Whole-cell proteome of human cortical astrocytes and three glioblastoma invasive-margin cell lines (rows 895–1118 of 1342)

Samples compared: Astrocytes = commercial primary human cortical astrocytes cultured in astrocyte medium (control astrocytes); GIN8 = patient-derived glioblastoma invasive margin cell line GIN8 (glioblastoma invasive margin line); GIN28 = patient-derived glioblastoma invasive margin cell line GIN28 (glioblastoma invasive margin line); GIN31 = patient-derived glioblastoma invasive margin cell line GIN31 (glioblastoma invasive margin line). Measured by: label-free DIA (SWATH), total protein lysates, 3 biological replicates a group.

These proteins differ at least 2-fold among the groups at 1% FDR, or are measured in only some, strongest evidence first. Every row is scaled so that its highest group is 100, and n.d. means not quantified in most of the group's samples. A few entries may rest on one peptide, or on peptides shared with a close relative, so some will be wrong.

{"symbol": "TXNRD2", "accession": "Q9NNW7", "Astrocytes": 100, "GIN8": 85, "GIN28": 45, "GIN31": 95}
{"symbol": "FH", "accession": "P07954", "Astrocytes": 72, "GIN8": 100, "GIN28": 43, "GIN31": 78}
{"symbol": "DPM3", "accession": "Q9P2X0", "Astrocytes": 100, "GIN8": 77, "GIN28": 48, "GIN31": 34}
{"symbol": "CD47", "accession": "Q08722", "Astrocytes": 43, "GIN8": 98, "GIN28": 100, "GIN31": 100}
{"symbol": "SURF6", "accession": "O75683", "Astrocytes": 69, "GIN8": 100, "GIN28": 89, "GIN31": 42}
{"symbol": "ATRN", "accession": "O75882", "Astrocytes": 82, "GIN8": 81, "GIN28": 32, "GIN31": 100}
{"symbol": "NDUFAF3", "accession": "Q9BU61", "Astrocytes": 59, "GIN8": 46, "GIN28": 49, "GIN31": 100}
{"symbol": "KRI1", "accession": "Q8N9T8", "Astrocytes": 42, "GIN8": 34, "GIN28": 34, "GIN31": 100}
{"symbol": "LRRC57", "accession": "Q8N9N7", "Astrocytes": 37, "GIN8": 33, "GIN28": "n.d.", "GIN31": 100}
{"symbol": "ATP1B1", "accession": "P05026", "Astrocytes": 42, "GIN8": 83, "GIN28": 68, "GIN31": 100}
{"symbol": "IGF2R", "accession": "P11717", "Astrocytes": 100, "GIN8": 47, "GIN28": 63, "GIN31": 48}
{"symbol": "NDUFAF4", "accession": "Q9P032", "Astrocytes": 57, "GIN8": 53, "GIN28": 47, "GIN31": 100}
{"symbol": "SRM", "accession": "P19623", "Astrocytes": 68, "GIN8": 39, "GIN28": 100, "GIN31": 94}
{"symbol": "PSMB7", "accession": "Q99436", "Astrocytes": 43, "GIN8": 62, "GIN28": 42, "GIN31": 100}
{"symbol": "PSMD3", "accession": "O43242", "Astrocytes": 49, "GIN8": 73, "GIN28": 46, "GIN31": 100}
{"symbol": "GOLIM4", "accession": "O00461", "Astrocytes": 99, "GIN8": 61, "GIN28": 100, "GIN31": 40}
{"symbol": "VCAN", "accession": "P13611", "Astrocytes": "n.d.", "GIN8": 51, "GIN28": 36, "GIN31": 100}
{"symbol": "PGAM1", "accession": "P18669", "Astrocytes": 100, "GIN8": 42, "GIN28": 52, "GIN31": 42}
{"symbol": "RAB23", "accession": "Q9ULC3", "Astrocytes": 44, "GIN8": 59, "GIN28": 52, "GIN31": 100}
{"symbol": "CUL4B", "accession": "Q13620", "Astrocytes": 47, "GIN8": 67, "GIN28": 53, "GIN31": 100}
{"symbol": "BCLAF1", "accession": "Q9NYF8", "Astrocytes": 44, "GIN8": 86, "GIN28": 92, "GIN31": 100}
{"symbol": "POM121C", "accession": "A8CG34", "Astrocytes": 47, "GIN8": 67, "GIN28": 41, "GIN31": 100}
{"symbol": "DSTN", "accession": "P60981", "Astrocytes": 78, "GIN8": 71, "GIN28": 48, "GIN31": 100}
{"symbol": "ANTXR2", "accession": "P58335", "Astrocytes": 100, "GIN8": 34, "GIN28": "n.d.", "GIN31": 87}
{"symbol": "PSMD11", "accession": "O00231", "Astrocytes": 44, "GIN8": 64, "GIN28": 44, "GIN31": 100}
{"symbol": "HEXB", "accession": "P07686", "Astrocytes": 100, "GIN8": 78, "GIN28": 52, "GIN31": 38}
{"symbol": "RBM17", "accession": "Q96I25", "Astrocytes": 46, "GIN8": 100, "GIN28": 100, "GIN31": 90}
{"symbol": "PCOLCE", "accession": "Q15113", "Astrocytes": 91, "GIN8": 100, "GIN28": 36, "GIN31": "n.d."}
{"symbol": "RAD21", "accession": "O60216", "Astrocytes": 44, "GIN8": 100, "GIN28": 85, "GIN31": 76}
{"symbol": "VKORC1L1", "accession": "Q8N0U8", "Astrocytes": 63, "GIN8": 54, "GIN28": 43, "GIN31": 100}
{"symbol": "DIMT1", "accession": "Q9UNQ2", "Astrocytes": 100, "GIN8": 67, "GIN28": 73, "GIN31": 46}
{"symbol": "LSG1", "accession": "Q9H089", "Astrocytes": 43, "GIN8": 57, "GIN28": 100, "GIN31": 51}
{"symbol": "RHOG", "accession": "P84095", "Astrocytes": 87, "GIN8": 49, "GIN28": 80, "GIN31": 100}
{"symbol": "COX7C", "accession": "P15954", "Astrocytes": 100, "GIN8": 81, "GIN28": 78, "GIN31": 35}
{"symbol": "PMPCB", "accession": "O75439", "Astrocytes": 45, "GIN8": 68, "GIN28": 100, "GIN31": 86}
{"symbol": "NCAPG2", "accession": "Q86XI2", "Astrocytes": "n.d.", "GIN8": 100, "GIN28": 42, "GIN31": 97}
{"symbol": "CISD1", "accession": "Q9NZ45", "Astrocytes": 54, "GIN8": 100, "GIN28": 68, "GIN31": 45}
{"symbol": "UGGT1", "accession": "Q9NYU2", "Astrocytes": 100, "GIN8": 61, "GIN28": 46, "GIN31": 42}
{"symbol": "SDF4", "accession": "Q9BRK5", "Astrocytes": 96, "GIN8": 100, "GIN28": 99, "GIN31": 43}
{"symbol": "FKBP8", "accession": "Q14318", "Astrocytes": 51, "GIN8": 100, "GIN28": 50, "GIN31": 56}
{"symbol": "MYO1B", "accession": "O43795", "Astrocytes": 100, "GIN8": "n.d.", "GIN28": "n.d.", "GIN31": 44}
{"symbol": "ISG15", "accession": "P05161", "Astrocytes": "n.d.", "GIN8": 100, "GIN28": 42, "GIN31": "n.d."}
{"symbol": "BZW2", "accession": "Q9Y6E2", "Astrocytes": 41, "GIN8": 100, "GIN28": 99, "GIN31": 73}
{"symbol": "VASN", "accession": "Q6EMK4", "Astrocytes": "n.d.", "GIN8": "n.d.", "GIN28": 100, "GIN31": 37}
{"symbol": "HDAC2", "accession": "Q92769", "Astrocytes": 44, "GIN8": 100, "GIN28": 47, "GIN31": 70}
{"symbol": "FARP1", "accession": "Q9Y4F1", "Astrocytes": 76, "GIN8": 40, "GIN28": 35, "GIN31": 100}
{"symbol": "SEPTIN8", "accession": "Q92599", "Astrocytes": 38, "GIN8": 52, "GIN28": 63, "GIN31": 100}
{"symbol": "LRRC8C", "accession": "Q8TDW0", "Astrocytes": 100, "GIN8": 40, "GIN28": "n.d.", "GIN31": "n.d."}
{"symbol": "CENPL", "accession": "Q8N0S6", "Astrocytes": "n.d.", "GIN8": 100, "GIN28": 35, "GIN31": "n.d."}
{"symbol": "STX5", "accession": "Q13190", "Astrocytes": 95, "GIN8": 48, "GIN28": 100, "GIN31": 55}
{"symbol": "PTTG1IP", "accession": "P53801", "Astrocytes": 36, "GIN8": 71, "GIN28": 53, "GIN31": 100}
{"symbol": "FDFT1", "accession": "P37268", "Astrocytes": 100, "GIN8": 46, "GIN28": 47, "GIN31": 41}
{"symbol": "PSMA4", "accession": "P25789", "Astrocytes": 39, "GIN8": 62, "GIN28": 50, "GIN31": 100}
{"symbol": "AFG3L2", "accession": "Q9Y4W6", "Astrocytes": 100, "GIN8": 69, "GIN28": 68, "GIN31": 47}
{"symbol": "PSMD6", "accession": "Q15008", "Astrocytes": 51, "GIN8": 68, "GIN28": 43, "GIN31": 100}
{"symbol": "ETHE1", "accession": "O95571", "Astrocytes": 76, "GIN8": 100, "GIN28": 46, "GIN31": 59}
{"symbol": "SUOX", "accession": "P51687", "Astrocytes": 100, "GIN8": "n.d.", "GIN28": 38, "GIN31": "n.d."}
{"symbol": "PRORP", "accession": "O15091", "Astrocytes": 100, "GIN8": 60, "GIN28": 42, "GIN31": 42}
{"symbol": "SEC31A", "accession": "O94979", "Astrocytes": 67, "GIN8": 51, "GIN28": 46, "GIN31": 100}
{"symbol": "TECR", "accession": "Q9NZ01", "Astrocytes": 49, "GIN8": 100, "GIN28": 54, "GIN31": 58}
{"symbol": "CDK2", "accession": "P24941", "Astrocytes": "n.d.", "GIN8": 100, "GIN28": 40, "GIN31": 58}
{"symbol": "KGD4", "accession": "P82909", "Astrocytes": 92, "GIN8": 100, "GIN28": 89, "GIN31": 44}
{"symbol": "SUGP2", "accession": "Q8IX01", "Astrocytes": 47, "GIN8": 100, "GIN28": 51, "GIN31": 90}
{"symbol": "EIF2S2", "accession": "P20042", "Astrocytes": 46, "GIN8": 97, "GIN28": 100, "GIN31": 97}
{"symbol": "NOTCH2", "accession": "Q04721", "Astrocytes": 39, "GIN8": 59, "GIN28": 100, "GIN31": 77}
{"symbol": "ODR4", "accession": "Q5SWX8", "Astrocytes": 100, "GIN8": 72, "GIN28": 39, "GIN31": 39}
{"symbol": "MOSPD2", "accession": "Q8NHP6", "Astrocytes": 45, "GIN8": 73, "GIN28": 42, "GIN31": 100}
{"symbol": "MTA3", "accession": "Q9BTC8", "Astrocytes": 53, "GIN8": 100, "GIN28": 41, "GIN31": 57}
{"symbol": "ACTA1", "accession": "P68133", "Astrocytes": 80, "GIN8": 58, "GIN28": 43, "GIN31": 100}
{"symbol": "TFRC", "accession": "P02786", "Astrocytes": 46, "GIN8": 46, "GIN28": 100, "GIN31": 49}
{"symbol": "BCAT2", "accession": "O15382", "Astrocytes": 100, "GIN8": 49, "GIN28": 79, "GIN31": 82}
{"symbol": "COPS5", "accession": "Q92905", "Astrocytes": 40, "GIN8": 71, "GIN28": 48, "GIN31": 100}
{"symbol": "ERO1A", "accession": "Q96HE7", "Astrocytes": 100, "GIN8": 96, "GIN28": 48, "GIN31": 94}
{"symbol": "MRGBP", "accession": "Q9NV56", "Astrocytes": "n.d.", "GIN8": 100, "GIN28": 37, "GIN31": 39}
{"symbol": "SCFD1", "accession": "Q8WVM8", "Astrocytes": 100, "GIN8": 61, "GIN28": 83, "GIN31": 38}
{"symbol": "CIRBP", "accession": "Q14011", "Astrocytes": 62, "GIN8": 45, "GIN28": 100, "GIN31": 68}
{"symbol": "PSMA6", "accession": "P60900", "Astrocytes": 44, "GIN8": 82, "GIN28": 44, "GIN31": 100}
{"symbol": "CROT", "accession": "Q9UKG9", "Astrocytes": 48, "GIN8": 100, "GIN28": 36, "GIN31": 59}
{"symbol": "H6PD", "accession": "O95479", "Astrocytes": 100, "GIN8": 37, "GIN28": 61, "GIN31": 65}
{"symbol": "SF1", "accession": "Q15637", "Astrocytes": 47, "GIN8": 98, "GIN28": 100, "GIN31": 67}
{"symbol": "ANXA7", "accession": "P20073", "Astrocytes": 100, "GIN8": 42, "GIN28": 57, "GIN31": 87}
{"symbol": "LONP1", "accession": "P36776", "Astrocytes": 61, "GIN8": 47, "GIN28": 61, "GIN31": 100}
{"symbol": "DYSF", "accession": "O75923", "Astrocytes": "n.d.", "GIN8": "n.d.", "GIN28": 37, "GIN31": 100}
{"symbol": "TMEM205", "accession": "Q6UW68", "Astrocytes": 69, "GIN8": 91, "GIN28": 49, "GIN31": 100}
{"symbol": "NAXE", "accession": "Q8NCW5", "Astrocytes": 100, "GIN8": 90, "GIN28": 39, "GIN31": 56}
{"symbol": "UHRF2", "accession": "Q96PU4", "Astrocytes": 100, "GIN8": 43, "GIN28": 46, "GIN31": 44}
{"symbol": "GHITM", "accession": "Q9H3K2", "Astrocytes": 100, "GIN8": 42, "GIN28": 61, "GIN31": 46}
{"symbol": "MFN1", "accession": "Q8IWA4", "Astrocytes": 100, "GIN8": 67, "GIN28": 40, "GIN31": 93}
{"symbol": "FKBP2", "accession": "P26885", "Astrocytes": 42, "GIN8": 83, "GIN28": 100, "GIN31": 53}
{"symbol": "HAGH", "accession": "Q16775", "Astrocytes": 68, "GIN8": 44, "GIN28": 59, "GIN31": 100}
{"symbol": "HSD17B12", "accession": "Q53GQ0", "Astrocytes": 100, "GIN8": 49, "GIN28": 76, "GIN31": 71}
{"symbol": "PCK2", "accession": "Q16822", "Astrocytes": 38, "GIN8": 36, "GIN28": 100, "GIN31": "n.d."}
{"symbol": "DDX23", "accession": "Q9BUQ8", "Astrocytes": 48, "GIN8": 100, "GIN28": 70, "GIN31": 80}
{"symbol": "CDCA2", "accession": "Q69YH5", "Astrocytes": "n.d.", "GIN8": 100, "GIN28": "n.d.", "GIN31": 20}
{"symbol": "CHERP", "accession": "Q8IWX8", "Astrocytes": 42, "GIN8": 100, "GIN28": 83, "GIN31": 77}
{"symbol": "GTF3C3", "accession": "Q9Y5Q9", "Astrocytes": 40, "GIN8": 100, "GIN28": 56, "GIN31": 63}
{"symbol": "SNX8", "accession": "Q9Y5X2", "Astrocytes": 37, "GIN8": 74, "GIN28": 45, "GIN31": 100}
{"symbol": "SPARC", "accession": "P09486", "Astrocytes": 93, "GIN8": 100, "GIN28": 70, "GIN31": 39}
{"symbol": "NAMPT", "accession": "P43490", "Astrocytes": 40, "GIN8": 83, "GIN28": 60, "GIN31": 100}
{"symbol": "COPS6", "accession": "Q7L5N1", "Astrocytes": 38, "GIN8": 85, "GIN28": "n.d.", "GIN31": 100}
{"symbol": "COX5B", "accession": "P10606", "Astrocytes": 100, "GIN8": 47, "GIN28": 67, "GIN31": 38}
{"symbol": "NT5DC2", "accession": "Q9H857", "Astrocytes": 78, "GIN8": 48, "GIN28": 56, "GIN31": 100}
{"symbol": "ORC2", "accession": "Q13416", "Astrocytes": 42, "GIN8": 100, "GIN28": 53, "GIN31": 57}
{"symbol": "TAF2", "accession": "Q6P1X5", "Astrocytes": 35, "GIN8": 65, "GIN28": 63, "GIN31": 100}
{"symbol": "TOP1", "accession": "P11387", "Astrocytes": 100, "GIN8": 71, "GIN28": 60, "GIN31": 45}
{"symbol": "GNB1", "accession": "P62873", "Astrocytes": 59, "GIN8": 70, "GIN28": 41, "GIN31": 100}
{"symbol": "GNL3L", "accession": "Q9NVN8", "Astrocytes": 79, "GIN8": 65, "GIN28": 100, "GIN31": 39}
{"symbol": "SRRM1", "accession": "Q8IYB3", "Astrocytes": 43, "GIN8": 78, "GIN28": 100, "GIN31": 75}
{"symbol": "SLC29A1", "accession": "Q99808", "Astrocytes": "n.d.", "GIN8": 64, "GIN28": 38, "GIN31": 100}
{"symbol": "ETF1", "accession": "P62495", "Astrocytes": 50, "GIN8": 68, "GIN28": 100, "GIN31": 38}
{"symbol": "PDP1", "accession": "Q9P0J1", "Astrocytes": 82, "GIN8": 66, "GIN28": 49, "GIN31": 100}
{"symbol": "SLC25A13", "accession": "Q9UJS0", "Astrocytes": 49, "GIN8": 87, "GIN28": 87, "GIN31": 100}
{"symbol": "ZNF207", "accession": "O43670", "Astrocytes": 47, "GIN8": 100, "GIN28": 71, "GIN31": 67}
{"symbol": "TM9SF1", "accession": "O15321", "Astrocytes": 61, "GIN8": 46, "GIN28": 100, "GIN31": "n.d."}
{"symbol": "GNPNAT1", "accession": "Q96EK6", "Astrocytes": 51, "GIN8": 42, "GIN28": 88, "GIN31": 100}
{"symbol": "FKBP9", "accession": "O95302", "Astrocytes": 100, "GIN8": 93, "GIN28": 46, "GIN31": 99}
{"symbol": "GRPEL1", "accession": "Q9HAV7", "Astrocytes": 90, "GIN8": 93, "GIN28": 100, "GIN31": 40}
{"symbol": "PSMB4", "accession": "P28070", "Astrocytes": 43, "GIN8": 71, "GIN28": 40, "GIN31": 100}
{"symbol": "RNF40", "accession": "O75150", "Astrocytes": 41, "GIN8": 100, "GIN28": 51, "GIN31": 66}
{"symbol": "CTDSPL2", "accession": "Q05D32", "Astrocytes": 57, "GIN8": 100, "GIN28": 40, "GIN31": 73}
{"symbol": "BZW1", "accession": "Q7L1Q6", "Astrocytes": 39, "GIN8": 63, "GIN28": 100, "GIN31": 47}
{"symbol": "IKBIP", "accession": "Q70UQ0", "Astrocytes": 100, "GIN8": 60, "GIN28": 74, "GIN31": 47}
{"symbol": "MED15", "accession": "Q96RN5", "Astrocytes": 41, "GIN8": 100, "GIN28": 42, "GIN31": 87}
{"symbol": "GTF3C2", "accession": "Q8WUA4", "Astrocytes": 44, "GIN8": 100, "GIN28": 56, "GIN31": 53}
{"symbol": "PSMB5", "accession": "P28074", "Astrocytes": 52, "GIN8": 52, "GIN28": 40, "GIN31": 100}
{"symbol": "SMC3", "accession": "Q9UQE7", "Astrocytes": 49, "GIN8": 99, "GIN28": 98, "GIN31": 100}
{"symbol": "RFC2", "accession": "P35250", "Astrocytes": 44, "GIN8": 100, "GIN28": 59, "GIN31": 60}
{"symbol": "DAD1", "accession": "P61803", "Astrocytes": 100, "GIN8": 45, "GIN28": 63, "GIN31": 41}
{"symbol": "DDX52", "accession": "Q9Y2R4", "Astrocytes": 70, "GIN8": 72, "GIN28": 100, "GIN31": 36}
{"symbol": "CSNK2A2", "accession": "P19784", "Astrocytes": 42, "GIN8": 58, "GIN28": 74, "GIN31": 100}
{"symbol": "RANGAP1", "accession": "P46060", "Astrocytes": 48, "GIN8": 100, "GIN28": 88, "GIN31": 85}
{"symbol": "RCL1", "accession": "Q9Y2P8", "Astrocytes": 99, "GIN8": 63, "GIN28": 100, "GIN31": 47}
{"symbol": "ILK", "accession": "Q13418", "Astrocytes": 41, "GIN8": 53, "GIN28": 100, "GIN31": 52}
{"symbol": "RBPJ", "accession": "Q06330", "Astrocytes": 62, "GIN8": 100, "GIN28": 72, "GIN31": 44}
{"symbol": "RHOB", "accession": "P62745", "Astrocytes": 47, "GIN8": 68, "GIN28": 42, "GIN31": 100}
{"symbol": "MRPL1", "accession": "Q9BYD6", "Astrocytes": 100, "GIN8": 85, "GIN28": 49, "GIN31": 72}
{"symbol": "CHP1", "accession": "Q99653", "Astrocytes": 72, "GIN8": 100, "GIN28": 71, "GIN31": 40}
{"symbol": "ALG3", "accession": "Q92685", "Astrocytes": 69, "GIN8": 100, "GIN28": 44, "GIN31": 53}
{"symbol": "TMEM97", "accession": "Q5BJF2", "Astrocytes": 86, "GIN8": 100, "GIN28": 95, "GIN31": 48}
{"symbol": "RAC1", "accession": "P63000", "Astrocytes": 46, "GIN8": 56, "GIN28": 59, "GIN31": 100}
{"symbol": "PCNA", "accession": "P12004", "Astrocytes": 47, "GIN8": 100, "GIN28": 68, "GIN31": 89}
{"symbol": "PPIB", "accession": "P23284", "Astrocytes": 49, "GIN8": 52, "GIN28": 100, "GIN31": 44}
{"symbol": "BRIX1", "accession": "Q8TDN6", "Astrocytes": 76, "GIN8": 55, "GIN28": 100, "GIN31": 42}
{"symbol": "DHX16", "accession": "O60231", "Astrocytes": 38, "GIN8": 95, "GIN28": 89, "GIN31": 100}
{"symbol": "SET", "accession": "Q01105", "Astrocytes": 47, "GIN8": 100, "GIN28": 80, "GIN31": 67}
{"symbol": "RFT1", "accession": "Q96AA3", "Astrocytes": 72, "GIN8": 47, "GIN28": 100, "GIN31": 52}
{"symbol": "HACL1", "accession": "Q9UJ83", "Astrocytes": 100, "GIN8": 51, "GIN28": 40, "GIN31": 55}
{"symbol": "MAN2B1", "accession": "O00754", "Astrocytes": 100, "GIN8": 99, "GIN28": 42, "GIN31": 48}
{"symbol": "CCAR1", "accession": "Q8IX12", "Astrocytes": 47, "GIN8": 100, "GIN28": 94, "GIN31": 87}
{"symbol": "RTCA", "accession": "O00442", "Astrocytes": 38, "GIN8": 53, "GIN28": 100, "GIN31": 45}
{"symbol": "EIF4A2", "accession": "Q14240", "Astrocytes": 59, "GIN8": 44, "GIN28": 100, "GIN31": 63}
{"symbol": "FMC1", "accession": "Q96HJ9", "Astrocytes": 93, "GIN8": 40, "GIN28": 100, "GIN31": 62}
{"symbol": "TMEM11", "accession": "P17152", "Astrocytes": 100, "GIN8": 77, "GIN28": 87, "GIN31": 47}
{"symbol": "CACYBP", "accession": "Q9HB71", "Astrocytes": 44, "GIN8": 100, "GIN28": 61, "GIN31": 87}
{"symbol": "MACROD1", "accession": "Q9BQ69", "Astrocytes": 46, "GIN8": 59, "GIN28": 72, "GIN31": 100}
{"symbol": "MAK16", "accession": "Q9BXY0", "Astrocytes": 77, "GIN8": 79, "GIN28": 100, "GIN31": 47}
{"symbol": "JAK1", "accession": "P23458", "Astrocytes": "n.d.", "GIN8": 50, "GIN28": 39, "GIN31": 100}
{"symbol": "TRIP6", "accession": "Q15654", "Astrocytes": "n.d.", "GIN8": 37, "GIN28": "n.d.", "GIN31": 100}
{"symbol": "ERMP1", "accession": "Q7Z2K6", "Astrocytes": 82, "GIN8": 60, "GIN28": 42, "GIN31": 100}
{"symbol": "SFXN4", "accession": "Q6P4A7", "Astrocytes": 100, "GIN8": 42, "GIN28": 80, "GIN31": 56}
{"symbol": "VAT1", "accession": "Q99536", "Astrocytes": 50, "GIN8": 100, "GIN28": 63, "GIN31": 48}
{"symbol": "CSTF2", "accession": "P33240", "Astrocytes": 48, "GIN8": 100, "GIN28": 48, "GIN31": 54}
{"symbol": "CC2D1A", "accession": "Q6P1N0", "Astrocytes": 42, "GIN8": 88, "GIN28": 61, "GIN31": 100}
{"symbol": "CARD19", "accession": "Q96LW7", "Astrocytes": 99, "GIN8": 100, "GIN28": 77, "GIN31": 47}
{"symbol": "MICAL2", "accession": "O94851", "Astrocytes": 50, "GIN8": 45, "GIN28": 100, "GIN31": 74}
{"symbol": "UGP2", "accession": "Q16851", "Astrocytes": 100, "GIN8": 44, "GIN28": "n.d.", "GIN31": "n.d."}
{"symbol": "NAPA", "accession": "P54920", "Astrocytes": 100, "GIN8": 47, "GIN28": 92, "GIN31": 78}
{"symbol": "BSG", "accession": "P35613", "Astrocytes": 93, "GIN8": 55, "GIN28": 49, "GIN31": 100}
{"symbol": "UTP15", "accession": "Q8TED0", "Astrocytes": 89, "GIN8": 73, "GIN28": 100, "GIN31": 45}
{"symbol": "COLGALT1", "accession": "Q8NBJ5", "Astrocytes": 50, "GIN8": 91, "GIN28": 60, "GIN31": 100}
{"symbol": "NUSAP1", "accession": "Q9BXS6", "Astrocytes": 39, "GIN8": 100, "GIN28": 41, "GIN31": 67}
{"symbol": "AGPAT1", "accession": "Q99943", "Astrocytes": 100, "GIN8": 81, "GIN28": 76, "GIN31": 49}
{"symbol": "ANP32B", "accession": "Q92688", "Astrocytes": 49, "GIN8": 100, "GIN28": 78, "GIN31": 46}
{"symbol": "ICMT", "accession": "O60725", "Astrocytes": 71, "GIN8": 42, "GIN28": 100, "GIN31": 65}
{"symbol": "SAMD1", "accession": "Q6SPF0", "Astrocytes": 40, "GIN8": 100, "GIN28": "n.d.", "GIN31": 50}
{"symbol": "H1-10", "accession": "Q92522", "Astrocytes": 41, "GIN8": 100, "GIN28": 55, "GIN31": 51}
{"symbol": "MAFF", "accession": "Q9ULX9", "Astrocytes": 59, "GIN8": 100, "GIN28": 44, "GIN31": 42}
{"symbol": "WDR5", "accession": "P61964", "Astrocytes": 44, "GIN8": 100, "GIN28": 70, "GIN31": 88}
{"symbol": "CCDC51", "accession": "Q96ER9", "Astrocytes": 75, "GIN8": 72, "GIN28": 100, "GIN31": 45}
{"symbol": "HDGFL3", "accession": "Q9Y3E1", "Astrocytes": 79, "GIN8": 77, "GIN28": 100, "GIN31": 49}
{"symbol": "GAA", "accession": "P10253", "Astrocytes": 100, "GIN8": 56, "GIN28": 55, "GIN31": 38}
{"symbol": "SDHB", "accession": "P21912", "Astrocytes": 75, "GIN8": 46, "GIN28": 96, "GIN31": 100}
{"symbol": "TMEM38B", "accession": "Q9NVV0", "Astrocytes": "n.d.", "GIN8": 100, "GIN28": 47, "GIN31": 65}
{"symbol": "MCU", "accession": "Q8NE86", "Astrocytes": 100, "GIN8": 57, "GIN28": 64, "GIN31": 45}
{"symbol": "STXBP3", "accession": "O00186", "Astrocytes": 46, "GIN8": 56, "GIN28": 60, "GIN31": 100}
{"symbol": "ATP6V1A", "accession": "P38606", "Astrocytes": 100, "GIN8": 53, "GIN28": 64, "GIN31": 49}
{"symbol": "TFCP2", "accession": "Q12800", "Astrocytes": 83, "GIN8": 41, "GIN28": 100, "GIN31": 49}
{"symbol": "PICALM", "accession": "Q13492", "Astrocytes": 57, "GIN8": 50, "GIN28": 95, "GIN31": 100}
{"symbol": "NOP16", "accession": "Q9Y3C1", "Astrocytes": 64, "GIN8": 69, "GIN28": 100, "GIN31": 45}
{"symbol": "CORO1B", "accession": "Q9BR76", "Astrocytes": 100, "GIN8": 43, "GIN28": 45, "GIN31": 95}
{"symbol": "MAFG", "accession": "O15525", "Astrocytes": 46, "GIN8": 100, "GIN28": 52, "GIN31": 93}
{"symbol": "MED23", "accession": "Q9ULK4", "Astrocytes": 43, "GIN8": 100, "GIN28": 99, "GIN31": 86}
{"symbol": "CELF2", "accession": "O95319", "Astrocytes": 71, "GIN8": 100, "GIN28": 38, "GIN31": 63}
{"symbol": "RPL7L1", "accession": "Q6DKI1", "Astrocytes": 82, "GIN8": 62, "GIN28": 100, "GIN31": 49}
{"symbol": "RBM7", "accession": "Q9Y580", "Astrocytes": 43, "GIN8": 84, "GIN28": "n.d.", "GIN31": 100}
{"symbol": "NME1", "accession": "P15531", "Astrocytes": 100, "GIN8": 64, "GIN28": 56, "GIN31": 47}
{"symbol": "C8orf82", "accession": "Q6P1X6", "Astrocytes": 84, "GIN8": 49, "GIN28": 100, "GIN31": 43}
{"symbol": "MYO6", "accession": "Q9UM54", "Astrocytes": 100, "GIN8": 43, "GIN28": "n.d.", "GIN31": 91}
{"symbol": "COPS8", "accession": "Q99627", "Astrocytes": "n.d.", "GIN8": 93, "GIN28": 43, "GIN31": 100}
{"symbol": "ALDOC", "accession": "P09972", "Astrocytes": 65, "GIN8": 42, "GIN28": 100, "GIN31": 85}
{"symbol": "ATP5ME", "accession": "P56385", "Astrocytes": 100, "GIN8": 73, "GIN28": 59, "GIN31": 46}
{"symbol": "LGALS1", "accession": "P09382", "Astrocytes": 96, "GIN8": 55, "GIN28": 45, "GIN31": 100}
{"symbol": "BMS1", "accession": "Q14692", "Astrocytes": 100, "GIN8": 69, "GIN28": 86, "GIN31": 44}
{"symbol": "ZNF326", "accession": "Q5BKZ1", "Astrocytes": 56, "GIN8": 100, "GIN28": 49, "GIN31": 46}
{"symbol": "HINT2", "accession": "Q9BX68", "Astrocytes": 52, "GIN8": 61, "GIN28": 100, "GIN31": 47}
{"symbol": "VEZF1", "accession": "Q14119", "Astrocytes": 41, "GIN8": 100, "GIN28": 93, "GIN31": 46}
{"symbol": "SMARCD2", "accession": "Q92925", "Astrocytes": 42, "GIN8": 100, "GIN28": 52, "GIN31": 54}
{"symbol": "PES1", "accession": "O00541", "Astrocytes": 80, "GIN8": 59, "GIN28": 100, "GIN31": 46}
{"symbol": "LPGAT1", "accession": "Q92604", "Astrocytes": 100, "GIN8": 82, "GIN28": 44, "GIN31": 85}
{"symbol": "VMP1", "accession": "Q96GC9", "Astrocytes": 100, "GIN8": 92, "GIN28": 95, "GIN31": 45}
{"symbol": "CORO1C", "accession": "Q9ULV4", "Astrocytes": 62, "GIN8": 42, "GIN28": 70, "GIN31": 100}
{"symbol": "CDK9", "accession": "P50750", "Astrocytes": 40, "GIN8": 59, "GIN28": 50, "GIN31": 100}
{"symbol": "SRCAP", "accession": "Q6ZRS2", "Astrocytes": 39, "GIN8": 76, "GIN28": 78, "GIN31": 100}
{"symbol": "LUC7L2", "accession": "Q9Y383", "Astrocytes": 39, "GIN8": 100, "GIN28": 51, "GIN31": 77}
{"symbol": "ORMDL3", "accession": "Q8N138", "Astrocytes": 100, "GIN8": 42, "GIN28": 70, "GIN31": 44}
{"symbol": "IBA57", "accession": "Q5T440", "Astrocytes": 42, "GIN8": 100, "GIN28": "n.d.", "GIN31": 100}
{"symbol": "GPT2", "accession": "Q8TD30", "Astrocytes": 55, "GIN8": 42, "GIN28": 100, "GIN31": "n.d."}
{"symbol": "PA2G4", "accession": "Q9UQ80", "Astrocytes": 50, "GIN8": 43, "GIN28": 100, "GIN31": 50}
{"symbol": "ARPC1B", "accession": "O15143", "Astrocytes": 54, "GIN8": 58, "GIN28": 41, "GIN31": 100}
{"symbol": "TTF2", "accession": "Q9UNY4", "Astrocytes": 41, "GIN8": 65, "GIN28": 100, "GIN31": 61}
{"symbol": "MRTO4", "accession": "Q9UKD2", "Astrocytes": 62, "GIN8": 51, "GIN28": 100, "GIN31": 48}
{"symbol": "EARS2", "accession": "Q5JPH6", "Astrocytes": 68, "GIN8": 42, "GIN28": 100, "GIN31": 66}
{"symbol": "SNIP1", "accession": "Q8TAD8", "Astrocytes": 45, "GIN8": 93, "GIN28": 90, "GIN31": 100}
{"symbol": "MPG", "accession": "P29372", "Astrocytes": 100, "GIN8": 46, "GIN28": 47, "GIN31": 41}